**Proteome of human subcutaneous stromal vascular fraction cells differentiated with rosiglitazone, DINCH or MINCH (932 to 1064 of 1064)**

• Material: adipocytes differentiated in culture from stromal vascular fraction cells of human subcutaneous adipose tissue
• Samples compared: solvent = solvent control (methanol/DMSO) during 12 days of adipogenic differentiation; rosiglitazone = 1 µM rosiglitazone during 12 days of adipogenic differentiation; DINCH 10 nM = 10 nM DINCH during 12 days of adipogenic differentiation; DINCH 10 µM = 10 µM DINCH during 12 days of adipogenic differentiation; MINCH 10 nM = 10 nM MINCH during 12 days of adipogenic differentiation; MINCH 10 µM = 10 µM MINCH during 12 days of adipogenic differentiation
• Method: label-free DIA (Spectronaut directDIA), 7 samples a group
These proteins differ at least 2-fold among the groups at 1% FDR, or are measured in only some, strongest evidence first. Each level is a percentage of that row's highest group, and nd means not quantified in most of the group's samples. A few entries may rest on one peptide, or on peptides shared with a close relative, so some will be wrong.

• ANTXR2 (Anthrax toxin receptor 2)	solvent = 83, rosiglitazone = 48, DINCH 10 nM = 98, DINCH 10 µM = 100, MINCH 10 nM = 93, MINCH 10 µM = 82
• GLS (Glutaminase kidney isoform, mitochondrial)	solvent = 97, rosiglitazone = 48, DINCH 10 nM = 96, DINCH 10 µM = 98, MINCH 10 nM = 96, MINCH 10 µM = 100
• TPM3 (Tropomyosin alpha-3 chain)	solvent = 92, rosiglitazone = 44, DINCH 10 nM = 98, DINCH 10 µM = 100, MINCH 10 nM = 88, MINCH 10 µM = 80
• MRPS30 (Large ribosomal subunit protein mL65)	solvent = 46, rosiglitazone = 100, DINCH 10 nM = 58, DINCH 10 µM = 59, MINCH 10 nM = 59, MINCH 10 µM = 57
• SLC25A15 (Mitochondrial ornithine transporter 1)	solvent = 45, rosiglitazone = 100, DINCH 10 nM = 70, DINCH 10 µM = 68, MINCH 10 nM = 66, MINCH 10 µM = 67
• HOMER3 (Homer protein homolog 3)	solvent = 100, rosiglitazone = 37, DINCH 10 nM = 82, DINCH 10 µM = 78, MINCH 10 nM = 75, MINCH 10 µM = 58
• MRPL21 (Large ribosomal subunit protein bL21m)	solvent = 38, rosiglitazone = 100, DINCH 10 nM = 51, DINCH 10 µM = 47, MINCH 10 nM = 54, MINCH 10 µM = 54
• LZTFL1 (Leucine zipper transcription factor-like protein 1)	solvent = 100, rosiglitazone = 48, DINCH 10 nM = 84, DINCH 10 µM = 88, MINCH 10 nM = 81, MINCH 10 µM = 73
• SQLE (Squalene monooxygenase)	solvent = 43, rosiglitazone = 100, DINCH 10 nM = 47, DINCH 10 µM = 46, MINCH 10 nM = 43, MINCH 10 µM = 41
• SYNPO (Synaptopodin)	solvent = 65, rosiglitazone = 100, DINCH 10 nM = 40, DINCH 10 µM = 36, MINCH 10 nM = 39, MINCH 10 µM = 53
• FLAD1 (FAD synthase)	solvent = 52, rosiglitazone = 100, DINCH 10 nM = 54, DINCH 10 µM = 52, MINCH 10 nM = 49, MINCH 10 µM = 63
• COX7A1 (Cytochrome c oxidase subunit 7A1, mitochondrial)	solvent = 44, rosiglitazone = 100, DINCH 10 nM = 73, DINCH 10 µM = 69, MINCH 10 nM = 72, MINCH 10 µM = 71
• MRPS24 (Small ribosomal subunit protein uS3m)	solvent = 50, rosiglitazone = 100, DINCH 10 nM = 59, DINCH 10 µM = 58, MINCH 10 nM = 62, MINCH 10 µM = 66
• AASS (Alpha-aminoadipic semialdehyde synthase, mitochondrial)	solvent = 46, rosiglitazone = 100, DINCH 10 nM = 60, DINCH 10 µM = 62, MINCH 10 nM = 63, MINCH 10 µM = 70
• LSM8 (U6 snRNA-associated Sm-like protein LSm8)	solvent = 100, rosiglitazone = 49, DINCH 10 nM = 80, DINCH 10 µM = 83, MINCH 10 nM = 82, MINCH 10 µM = 77
• SVEP1 (Sushi, von Willebrand factor type A, EGF and pentraxin domain-containing protein 1)	solvent = 48, rosiglitazone = 42, DINCH 10 nM = 100, DINCH 10 µM = 100, MINCH 10 nM = 97, MINCH 10 µM = 97
• LSM5 (U6 snRNA-associated Sm-like protein LSm5)	solvent = 86, rosiglitazone = 32, DINCH 10 nM = 77, DINCH 10 µM = 93, MINCH 10 nM = 100, MINCH 10 µM = 64
• MYH14 (Myosin-14)	solvent = 53, rosiglitazone = 100, DINCH 10 nM = 49, DINCH 10 µM = 56, MINCH 10 nM = 52, MINCH 10 µM = 51
• ABCC4 (ATP-binding cassette sub-family C member 4)	solvent = 100, rosiglitazone = 48, DINCH 10 nM = 91, DINCH 10 µM = 87, MINCH 10 nM = 84, MINCH 10 µM = 86
• INPP5K (Inositol polyphosphate 5-phosphatase K)	solvent = 46, rosiglitazone = 100, DINCH 10 nM = 56, DINCH 10 µM = 57, MINCH 10 nM = 58, MINCH 10 µM = 59
• TCEAL4 (Transcription elongation factor A protein-like 4)	solvent = 71, rosiglitazone = 38, DINCH 10 nM = 90, DINCH 10 µM = 93, MINCH 10 nM = 100, MINCH 10 µM = 83
• TGFB1I1 (Transforming growth factor beta-1-induced transcript 1 protein)	solvent = 86, rosiglitazone = 45, DINCH 10 nM = 96, DINCH 10 µM = 93, MINCH 10 nM = 100, MINCH 10 µM = 87
• ANTXR1 (Anthrax toxin receptor 1)	solvent = 100, rosiglitazone = 46, DINCH 10 nM = 98, DINCH 10 µM = 97, MINCH 10 nM = 89, MINCH 10 µM = 80
• PHKG2 (Phosphorylase b kinase gamma catalytic chain, liver/testis isoform)	solvent = 28, rosiglitazone = 100, DINCH 10 nM = 64, DINCH 10 µM = 47, MINCH 10 nM = 46, MINCH 10 µM = 42
• DCAF1 (DDB1- and CUL4-associated factor 1)	solvent = 45, rosiglitazone = 100, DINCH 10 nM = 47, DINCH 10 µM = 48, MINCH 10 nM = 42, MINCH 10 µM = 51
• CBFB (Core-binding factor subunit beta)	solvent = 100, rosiglitazone = 46, DINCH 10 nM = 100, DINCH 10 µM = 93, MINCH 10 nM = 88, MINCH 10 µM = 78
• LGALS1 (Galectin-1)	solvent = 85, rosiglitazone = 37, DINCH 10 nM = 84, DINCH 10 µM = 91, MINCH 10 nM = 100, MINCH 10 µM = 75
• IRS2 (Insulin receptor substrate 2)	solvent = 40, rosiglitazone = 97, DINCH 10 nM = 100, DINCH 10 µM = 94, MINCH 10 nM = 98, MINCH 10 µM = 92
• GFER (FAD-linked sulfhydryl oxidase ALR)	solvent = 46, rosiglitazone = 100, DINCH 10 nM = 74, DINCH 10 µM = 68, MINCH 10 nM = 69, MINCH 10 µM = 64
• RMDN2 (Regulator of microtubule dynamics protein 2)	solvent = 45, rosiglitazone = 100, DINCH 10 nM = 76, DINCH 10 µM = 65, MINCH 10 nM = 64, MINCH 10 µM = 78
• MRPS14 (Small ribosomal subunit protein uS14m)	solvent = 33, rosiglitazone = 100, DINCH 10 nM = 56, DINCH 10 µM = 48, MINCH 10 nM = 51, MINCH 10 µM = 55
• COX7B (Cytochrome c oxidase subunit 7B, mitochondrial)	solvent = 15, rosiglitazone = 100, DINCH 10 nM = 50, DINCH 10 µM = 33, MINCH 10 nM = 33, MINCH 10 µM = 32
• PHYKPL (5-phosphohydroxy-L-lysine phospho-lyase)	solvent = 50, rosiglitazone = 100, DINCH 10 nM = 51, DINCH 10 µM = 52, MINCH 10 nM = 51, MINCH 10 µM = 44
• ROR1 (Inactive tyrosine-protein kinase transmembrane receptor ROR1)	solvent = 87, rosiglitazone = 47, DINCH 10 nM = 100, DINCH 10 µM = 85, MINCH 10 nM = 96, MINCH 10 µM = 83
• PLXNA1 (Plexin-A1)	solvent = 100, rosiglitazone = 46, DINCH 10 nM = 72, DINCH 10 µM = 76, MINCH 10 nM = 75, MINCH 10 µM = 74
• CEBPB (CCAAT/enhancer-binding protein beta)	solvent = 40, rosiglitazone = 100, DINCH 10 nM = 60, DINCH 10 µM = 55, MINCH 10 nM = 58, MINCH 10 µM = 63
• GPX1 (Glutathione peroxidase 1)	solvent = 77, rosiglitazone = 100, DINCH 10 nM = 50, DINCH 10 µM = 51, MINCH 10 nM = 56, MINCH 10 µM = 58
• NDRG1 (Protein NDRG1)	solvent = 80, rosiglitazone = 43, DINCH 10 nM = 100, DINCH 10 µM = 85, MINCH 10 nM = 94, MINCH 10 µM = 80
• RASA1 (Ras GTPase-activating protein 1)	solvent = 100, rosiglitazone = 48, DINCH 10 nM = 73, DINCH 10 µM = 70, MINCH 10 nM = 73, MINCH 10 µM = 73
• GJA1 (Gap junction alpha-1 protein)	solvent = 100, rosiglitazone = 46, DINCH 10 nM = 77, DINCH 10 µM = 77, MINCH 10 nM = 81, MINCH 10 µM = 68
• MTSS2 (Protein MTSS 2)	solvent = 47, rosiglitazone = 54, DINCH 10 nM = 93, DINCH 10 µM = 100, MINCH 10 nM = 80, MINCH 10 µM = 76
• NEDD4L (E3 ubiquitin-protein ligase NEDD4-like)	solvent = 49, rosiglitazone = 100, DINCH 10 nM = 62, DINCH 10 µM = 61, MINCH 10 nM = 58, MINCH 10 µM = 65
• NHSL2 (NHS-like protein 2)	solvent = 78, rosiglitazone = 46, DINCH 10 nM = 99, DINCH 10 µM = 97, MINCH 10 nM = 100, MINCH 10 µM = 87
• STAT5B (Signal transducer and activator of transcription 5B)	solvent = 41, rosiglitazone = 100, DINCH 10 nM = 77, DINCH 10 µM = 68, MINCH 10 nM = 56, MINCH 10 µM = 60
• HS2ST1 (Heparan sulfate 2-O-sulfotransferase 1)	solvent = 37, rosiglitazone = 100, DINCH 10 nM = 70, DINCH 10 µM = 65, MINCH 10 nM = 62, MINCH 10 µM = 65
• C11orf54 (Ester hydrolase C11orf54)	solvent = 47, rosiglitazone = 100, DINCH 10 nM = 62, DINCH 10 µM = 57, MINCH 10 nM = 55, MINCH 10 µM = 56
• SRGAP2 (SLIT-ROBO Rho GTPase-activating protein 2)	solvent = 94, rosiglitazone = 43, DINCH 10 nM = 95, DINCH 10 µM = 100, MINCH 10 nM = 87, MINCH 10 µM = 84
• MCM5 (DNA replication licensing factor MCM5)	solvent = 64, rosiglitazone = 46, DINCH 10 nM = 100, DINCH 10 µM = 77, MINCH 10 nM = 91, MINCH 10 µM = 84
• CREB1 (Cyclic AMP-responsive element-binding protein 1)	solvent = 100, rosiglitazone = 48, DINCH 10 nM = 86, DINCH 10 µM = 78, MINCH 10 nM = 75, MINCH 10 µM = 63
• SLC35A4 (SLC35A4 upstream open reading frame protein)	solvent = 20, rosiglitazone = 100, DINCH 10 nM = 31, DINCH 10 µM = 28, MINCH 10 nM = 35, MINCH 10 µM = 30
• MRPS16 (Small ribosomal subunit protein bS16m)	solvent = 30, rosiglitazone = 100, DINCH 10 nM = 50, DINCH 10 µM = 46, MINCH 10 nM = 45, MINCH 10 µM = 53
• TAGLN (Transgelin)	solvent = 85, rosiglitazone = 47, DINCH 10 nM = 92, DINCH 10 µM = 93, MINCH 10 nM = 100, MINCH 10 µM = 92
• RBM3 (RNA-binding protein 3)	solvent = 100, rosiglitazone = 49, DINCH 10 nM = 87, DINCH 10 µM = 79, MINCH 10 nM = 87, MINCH 10 µM = 95
• SGCB (Beta-sarcoglycan)	solvent = 100, rosiglitazone = 48, DINCH 10 nM = 83, DINCH 10 µM = 81, MINCH 10 nM = 82, MINCH 10 µM = 69
• PVR (Poliovirus receptor)	solvent = 100, rosiglitazone = 72, DINCH 10 nM = 54, DINCH 10 µM = 47, MINCH 10 nM = 51, MINCH 10 µM = 55
• SOD1 (Superoxide dismutase [Cu-Zn])	solvent = 85, rosiglitazone = 34, DINCH 10 nM = 93, DINCH 10 µM = 88, MINCH 10 nM = 100, MINCH 10 µM = 70
• RNF14 (E3 ubiquitin-protein ligase RNF14)	solvent = 50, rosiglitazone = 100, DINCH 10 nM = 65, DINCH 10 µM = 61, MINCH 10 nM = 68, MINCH 10 µM = 67
• TPM2 (Tropomyosin beta chain)	solvent = 99, rosiglitazone = 47, DINCH 10 nM = 100, DINCH 10 µM = 99, MINCH 10 nM = 95, MINCH 10 µM = 87
• SMPDL3A (Cyclic GMP-AMP phosphodiesterase SMPDL3A)	solvent = 63, rosiglitazone = 38, DINCH 10 nM = 100, DINCH 10 µM = 85, MINCH 10 nM = 80, MINCH 10 µM = 89
• PLXNA4 (Plexin-A4)	solvent = 50, rosiglitazone = 90, DINCH 10 nM = 89, DINCH 10 µM = 93, MINCH 10 nM = 88, MINCH 10 µM = 100
• QPCTL (Glutaminyl-peptide cyclotransferase-like protein)	solvent = 48, rosiglitazone = 100, DINCH 10 nM = 59, DINCH 10 µM = 63, MINCH 10 nM = 59, MINCH 10 µM = 63
• FTL (Ferritin light chain)	solvent = 100, rosiglitazone = 40, DINCH 10 nM = 76, DINCH 10 µM = 73, MINCH 10 nM = 72, MINCH 10 µM = 70
• NMNAT1 (Nicotinamide/nicotinic acid mononucleotide adenylyltransferase 1)	solvent = 47, rosiglitazone = 100, DINCH 10 nM = 51, DINCH 10 µM = 51, MINCH 10 nM = 53, MINCH 10 µM = 65
• SERPINB2 (Plasminogen activator inhibitor 2)	solvent = 100, rosiglitazone = 41, DINCH 10 nM = 59, DINCH 10 µM = 59, MINCH 10 nM = 60, MINCH 10 µM = 54
• NDUFB7 (NADH dehydrogenase [ubiquinone] 1 beta subcomplex subunit 7)	solvent = 45, rosiglitazone = 100, DINCH 10 nM = 62, DINCH 10 µM = 65, MINCH 10 nM = 61, MINCH 10 µM = 62
• KDELR3 (ER lumen protein-retaining receptor 3)	solvent = 85, rosiglitazone = 48, DINCH 10 nM = 90, DINCH 10 µM = 100, MINCH 10 nM = 83, MINCH 10 µM = 92
• SGCD (Delta-sarcoglycan)	solvent = 100, rosiglitazone = 49, DINCH 10 nM = 66, DINCH 10 µM = 67, MINCH 10 nM = 70, MINCH 10 µM = 67
• MAP1LC3B2 (Microtubule-associated protein 1 light chain 3 beta 2)	solvent = 100, rosiglitazone = 48, DINCH 10 nM = 81, DINCH 10 µM = 86, MINCH 10 nM = 79, MINCH 10 µM = 81
• NLRP13 (NACHT, LRR and PYD domains-containing protein 13)	solvent = 61, rosiglitazone = 100, DINCH 10 nM = 47, DINCH 10 µM = 50, MINCH 10 nM = 49, MINCH 10 µM = 54
• CDK2 (Cyclin-dependent kinase 2)	solvent = 63, rosiglitazone = 45, DINCH 10 nM = 100, DINCH 10 µM = 99, MINCH 10 nM = 87, MINCH 10 µM = 83
• NDUFB4 (NADH dehydrogenase [ubiquinone] 1 beta subcomplex subunit 4)	solvent = 42, rosiglitazone = 100, DINCH 10 nM = 51, DINCH 10 µM = 50, MINCH 10 nM = 56, MINCH 10 µM = 54
• UNC80 (Protein unc-80 homolog)	solvent = 90, rosiglitazone = 38, DINCH 10 nM = 100, DINCH 10 µM = 89, MINCH 10 nM = 77, MINCH 10 µM = 65
• ADAM17 (Disintegrin and metalloproteinase domain-containing protein 17)	solvent = 76, rosiglitazone = 43, DINCH 10 nM = 82, DINCH 10 µM = 100, MINCH 10 nM = 77, MINCH 10 µM = 73
• LIMD1 (LIM domain-containing protein 1)	solvent = 67, rosiglitazone = 50, DINCH 10 nM = 100, DINCH 10 µM = 89, MINCH 10 nM = 89, MINCH 10 µM = 74
• UBQLN1 (Ubiquilin-1)	solvent = 100, rosiglitazone = 46, DINCH 10 nM = 100, DINCH 10 µM = 91, MINCH 10 nM = 100, MINCH 10 µM = 79
• DHRS3 (Short-chain dehydrogenase/reductase 3)	solvent = 89, rosiglitazone = 100, DINCH 10 nM = 58, DINCH 10 µM = 49, MINCH 10 nM = 51, MINCH 10 µM = 46
• AXL (Tyrosine-protein kinase receptor UFO)	solvent = 97, rosiglitazone = 46, DINCH 10 nM = 100, DINCH 10 µM = 99, MINCH 10 nM = 86, MINCH 10 µM = 84
• JPT1 (Jupiter microtubule associated homolog 1)	solvent = 67, rosiglitazone = 33, DINCH 10 nM = 92, DINCH 10 µM = 86, MINCH 10 nM = 100, MINCH 10 µM = 62
• TAX1BP3 (Tax1-binding protein 3)	solvent = 84, rosiglitazone = 47, DINCH 10 nM = 100, DINCH 10 µM = 85, MINCH 10 nM = 82, MINCH 10 µM = 72
• RTN1 (Reticulon-1)	solvent = 41, rosiglitazone = 100, DINCH 10 nM = 63, DINCH 10 µM = 68, MINCH 10 nM = 64, MINCH 10 µM = 63
• SEC61G (Protein transport protein Sec61 subunit gamma)	solvent = 47, rosiglitazone = 100, DINCH 10 nM = 48, DINCH 10 µM = 47, MINCH 10 nM = 44, MINCH 10 µM = 48
• PGRMC1 (Membrane-associated progesterone receptor component 1)	solvent = 51, rosiglitazone = 100, DINCH 10 nM = 49, DINCH 10 µM = 46, MINCH 10 nM = 49, MINCH 10 µM = 50
• PPP6R2 (Serine/threonine-protein phosphatase 6 regulatory subunit 2)	solvent = 45, rosiglitazone = 100, DINCH 10 nM = 58, DINCH 10 µM = 52, MINCH 10 nM = 52, MINCH 10 µM = 57
• LIMCH1 (LIM and calponin homology domains-containing protein 1)	solvent = 100, rosiglitazone = 49, DINCH 10 nM = 79, DINCH 10 µM = 84, MINCH 10 nM = 83, MINCH 10 µM = 66
• NFATC3 (Nuclear factor of activated T-cells, cytoplasmic 3)	solvent = 100, rosiglitazone = 47, DINCH 10 nM = 84, DINCH 10 µM = 78, MINCH 10 nM = 80, MINCH 10 µM = 77
• RBFOX2 (RNA binding protein fox-1 homolog 2)	solvent = 100, rosiglitazone = 48, DINCH 10 nM = 80, DINCH 10 µM = 86, MINCH 10 nM = 75, MINCH 10 µM = 76
• CUTA (Protein CutA)	solvent = 96, rosiglitazone = 44, DINCH 10 nM = 97, DINCH 10 µM = 100, MINCH 10 nM = 88, MINCH 10 µM = 78
• NARS2 (Asparaginyl-tRNA synthetase)	solvent = 46, rosiglitazone = 100, DINCH 10 nM = 68, DINCH 10 µM = 57, MINCH 10 nM = 52, MINCH 10 µM = 56
• NUDT4 (Diphosphoinositol polyphosphate phosphohydrolase 2)	solvent = 100, rosiglitazone = 49, DINCH 10 nM = 83, DINCH 10 µM = 85, MINCH 10 nM = 94, MINCH 10 µM = 79
• SMYD3 (Histone-lysine N-methyltransferase SMYD3)	solvent = 38, rosiglitazone = 56, DINCH 10 nM = 100, DINCH 10 µM = 75, MINCH 10 nM = 59, MINCH 10 µM = 47
• HSPB6 (Heat shock protein beta-6)	solvent = 74, rosiglitazone = 38, DINCH 10 nM = 90, DINCH 10 µM = 92, MINCH 10 nM = 100, MINCH 10 µM = 82
• FADS3 (Fatty acid desaturase 3)	solvent = 47, rosiglitazone = 100, DINCH 10 nM = 78, DINCH 10 µM = 75, MINCH 10 nM = 67, MINCH 10 µM = 73
• ENO2 (Gamma-enolase)	solvent = 89, rosiglitazone = 46, DINCH 10 nM = 97, DINCH 10 µM = 92, MINCH 10 nM = 100, MINCH 10 µM = 79
• PKLR (Pyruvate kinase PKLR)	solvent = 45, rosiglitazone = 62, DINCH 10 nM = 100, DINCH 10 µM = 71, MINCH 10 nM = 79, MINCH 10 µM = 61
• SLC25A46 (Mitochondrial outer membrane protein SLC25A46)	solvent = 46, rosiglitazone = 100, DINCH 10 nM = 70, DINCH 10 µM = 72, MINCH 10 nM = 62, MINCH 10 µM = 66
• TMEM223 (Transmembrane protein 223)	solvent = 47, rosiglitazone = 100, DINCH 10 nM = 61, DINCH 10 µM = 60, MINCH 10 nM = 57, MINCH 10 µM = 62
• STARD5 (StAR-related lipid transfer protein 5)	solvent = 100, rosiglitazone = 45, DINCH 10 nM = 78, DINCH 10 µM = 75, MINCH 10 nM = 79, MINCH 10 µM = 69
• UQCRB (Cytochrome b-c1 complex subunit 7)	solvent = 45, rosiglitazone = 100, DINCH 10 nM = 59, DINCH 10 µM = 57, MINCH 10 nM = 55, MINCH 10 µM = 58
• AKT1S1 (Proline-rich AKT1 substrate 1)	solvent = 96, rosiglitazone = 49, DINCH 10 nM = 96, DINCH 10 µM = 100, MINCH 10 nM = 97, MINCH 10 µM = 89
• COMMD8 (COMM domain-containing protein 8)	solvent = 79, rosiglitazone = 32, DINCH 10 nM = 100, DINCH 10 µM = 82, MINCH 10 nM = 71, MINCH 10 µM = 63
• LILRA4 (Leukocyte immunoglobulin-like receptor subfamily A member 4)	solvent = 100, rosiglitazone = 33, DINCH 10 nM = 99, DINCH 10 µM = 93, MINCH 10 nM = 94, MINCH 10 µM = 66
• HIF1AN (Hypoxia-inducible factor 1-alpha inhibitor)	solvent = 74, rosiglitazone = 82, DINCH 10 nM = 100, DINCH 10 µM = 69, MINCH 10 nM = 68, MINCH 10 µM = 48
• CNBP (CCHC-type zinc finger nucleic acid binding protein)	solvent = 39, rosiglitazone = 100, DINCH 10 nM = 58, DINCH 10 µM = 64, MINCH 10 nM = 60, MINCH 10 µM = 57
• MANBAL (Protein MANBAL)	solvent = 39, rosiglitazone = 100, DINCH 10 nM = 73, DINCH 10 µM = 80, MINCH 10 nM = 62, MINCH 10 µM = 69
• BNIP3 (BCL2/adenovirus E1B 19 kDa protein-interacting protein 3)	solvent = 47, rosiglitazone = 100, DINCH 10 nM = 52, DINCH 10 µM = 56, MINCH 10 nM = 55, MINCH 10 µM = 51
• TMBIM6 (Bax inhibitor 1)	solvent = 100, rosiglitazone = 45, DINCH 10 nM = 64, DINCH 10 µM = 73, MINCH 10 nM = 70, MINCH 10 µM = 76
• CHCHD2 (Coiled-coil-helix-coiled-coil-helix domain-containing protein 2)	solvent = 49, rosiglitazone = 100, DINCH 10 nM = 90, DINCH 10 µM = 92, MINCH 10 nM = 74, MINCH 10 µM = 76
• SLC38A2 (Sodium-coupled neutral amino acid symporter 2)	solvent = 56, rosiglitazone = 47, DINCH 10 nM = 100, DINCH 10 µM = 85, MINCH 10 nM = 87, MINCH 10 µM = 83
• FAU (Ubiquitin-like FUBI-ribosomal protein eS30 fusion protein)	solvent = 26, rosiglitazone = 87, DINCH 10 nM = 82, DINCH 10 µM = 89, MINCH 10 nM = 93, MINCH 10 µM = 100
• NDUFS6 (NADH dehydrogenase [ubiquinone] iron-sulfur protein 6, mitochondrial)	solvent = 44, rosiglitazone = 100, DINCH 10 nM = 69, DINCH 10 µM = 80, MINCH 10 nM = 66, MINCH 10 µM = 73
• NDUFB8 (NADH dehydrogenase [ubiquinone] 1 beta subcomplex subunit 8, mitochondrial)	solvent = 92, rosiglitazone = 39, DINCH 10 nM = 100, DINCH 10 µM = 91, MINCH 10 nM = 92, MINCH 10 µM = 88
• NSA2 (Ribosome biogenesis protein NSA2 homolog)	solvent = 44, rosiglitazone = 100, DINCH 10 nM = 78, DINCH 10 µM = 81, MINCH 10 nM = 60, MINCH 10 µM = 75
• GPR155 (Lysosomal cholesterol signaling protein)	solvent = 94, rosiglitazone = 39, DINCH 10 nM = 84, DINCH 10 µM = 100, MINCH 10 nM = 98, MINCH 10 µM = 82
• BID (BH3-interacting domain death agonist)	solvent = 95, rosiglitazone = 46, DINCH 10 nM = 100, DINCH 10 µM = 96, MINCH 10 nM = 82, MINCH 10 µM = 79
• IFITM3 (Interferon-induced transmembrane protein 3)	solvent = 50, rosiglitazone = 39, DINCH 10 nM = 100, DINCH 10 µM = 86, MINCH 10 nM = 81, MINCH 10 µM = 74
• FMO3 (Flavin-containing monooxygenase 3)	solvent = 49, rosiglitazone = 100, DINCH 10 nM = 81, DINCH 10 µM = 87, MINCH 10 nM = 93, MINCH 10 µM = 91
• NELFE (Negative elongation factor E)	solvent = 58, rosiglitazone = 37, DINCH 10 nM = 98, DINCH 10 µM = 100, MINCH 10 nM = 89, MINCH 10 µM = 46
• LCORL (Ligand-dependent nuclear receptor corepressor-like protein)	solvent = 100, rosiglitazone = 44, DINCH 10 nM = 80, DINCH 10 µM = 96, MINCH 10 nM = 97, MINCH 10 µM = 84
• COX5A (Cytochrome c oxidase subunit 5A, mitochondrial)	solvent = 92, rosiglitazone = 36, DINCH 10 nM = 87, DINCH 10 µM = 86, MINCH 10 nM = 89, MINCH 10 µM = 100
• SEC61B (Protein transport protein Sec61 subunit beta)	solvent = 43, rosiglitazone = 100, DINCH 10 nM = 64, DINCH 10 µM = 62, MINCH 10 nM = 60, MINCH 10 µM = 67
• WDR48 (WD repeat-containing protein 48)	solvent = 42, rosiglitazone = 100, DINCH 10 nM = 73, DINCH 10 µM = 62, MINCH 10 nM = 63, MINCH 10 µM = 66
• MIF (Macrophage migration inhibitory factor)	solvent = 100, rosiglitazone = 43, DINCH 10 nM = 85, DINCH 10 µM = 100, MINCH 10 nM = 78, MINCH 10 µM = 78
• TMEM14C (Transmembrane protein 14C)	solvent = 47, rosiglitazone = 100, DINCH 10 nM = 57, DINCH 10 µM = 55, MINCH 10 nM = 56, MINCH 10 µM = 70
• TUBA1C (Tubulin alpha-1C chain)	solvent = 38, rosiglitazone = 100, DINCH 10 nM = 80, DINCH 10 µM = 65, MINCH 10 nM = 60, MINCH 10 µM = 57
• IFI30 (Gamma-interferon-inducible lysosomal thiol reductase)	solvent = 100, rosiglitazone = 44, DINCH 10 nM = 77, DINCH 10 µM = 69, MINCH 10 nM = 59, MINCH 10 µM = 66
• CD81 (CD81 antigen)	solvent = 50, rosiglitazone = 55, DINCH 10 nM = 100, DINCH 10 µM = 67, MINCH 10 nM = 83, MINCH 10 µM = 67
• AMOT (Angiomotin)	solvent = 100, rosiglitazone = 45, DINCH 10 nM = 74, DINCH 10 µM = 76, MINCH 10 nM = 79, MINCH 10 µM = 61
• DAP (Death-associated protein 1)	solvent = 100, rosiglitazone = 45, DINCH 10 nM = 70, DINCH 10 µM = 96, MINCH 10 nM = 65, MINCH 10 µM = 90
• NPM3 (Nucleoplasmin-3)	solvent = 84, rosiglitazone = 47, DINCH 10 nM = 100, DINCH 10 µM = 73, MINCH 10 nM = 72, MINCH 10 µM = 60
• ACTG1 (Actin, cytoplasmic 2)	solvent = 64, rosiglitazone = 47, DINCH 10 nM = 92, DINCH 10 µM = 91, MINCH 10 nM = 100, MINCH 10 µM = 67
• CCNH (Cyclin-H)	solvent = 84, rosiglitazone = 48, DINCH 10 nM = 100, DINCH 10 µM = 100, MINCH 10 nM = 90, MINCH 10 µM = 78
• NT5DC2 (5'-nucleotidase domain-containing protein 2)	solvent = 52, rosiglitazone = 100, DINCH 10 nM = 54, DINCH 10 µM = 60, MINCH 10 nM = 57, MINCH 10 µM = 44
• HGFAC (Hepatocyte growth factor activator serine protease)	solvent = 100, rosiglitazone = 50, DINCH 10 nM = 77, DINCH 10 µM = 81, MINCH 10 nM = 71, MINCH 10 µM = 67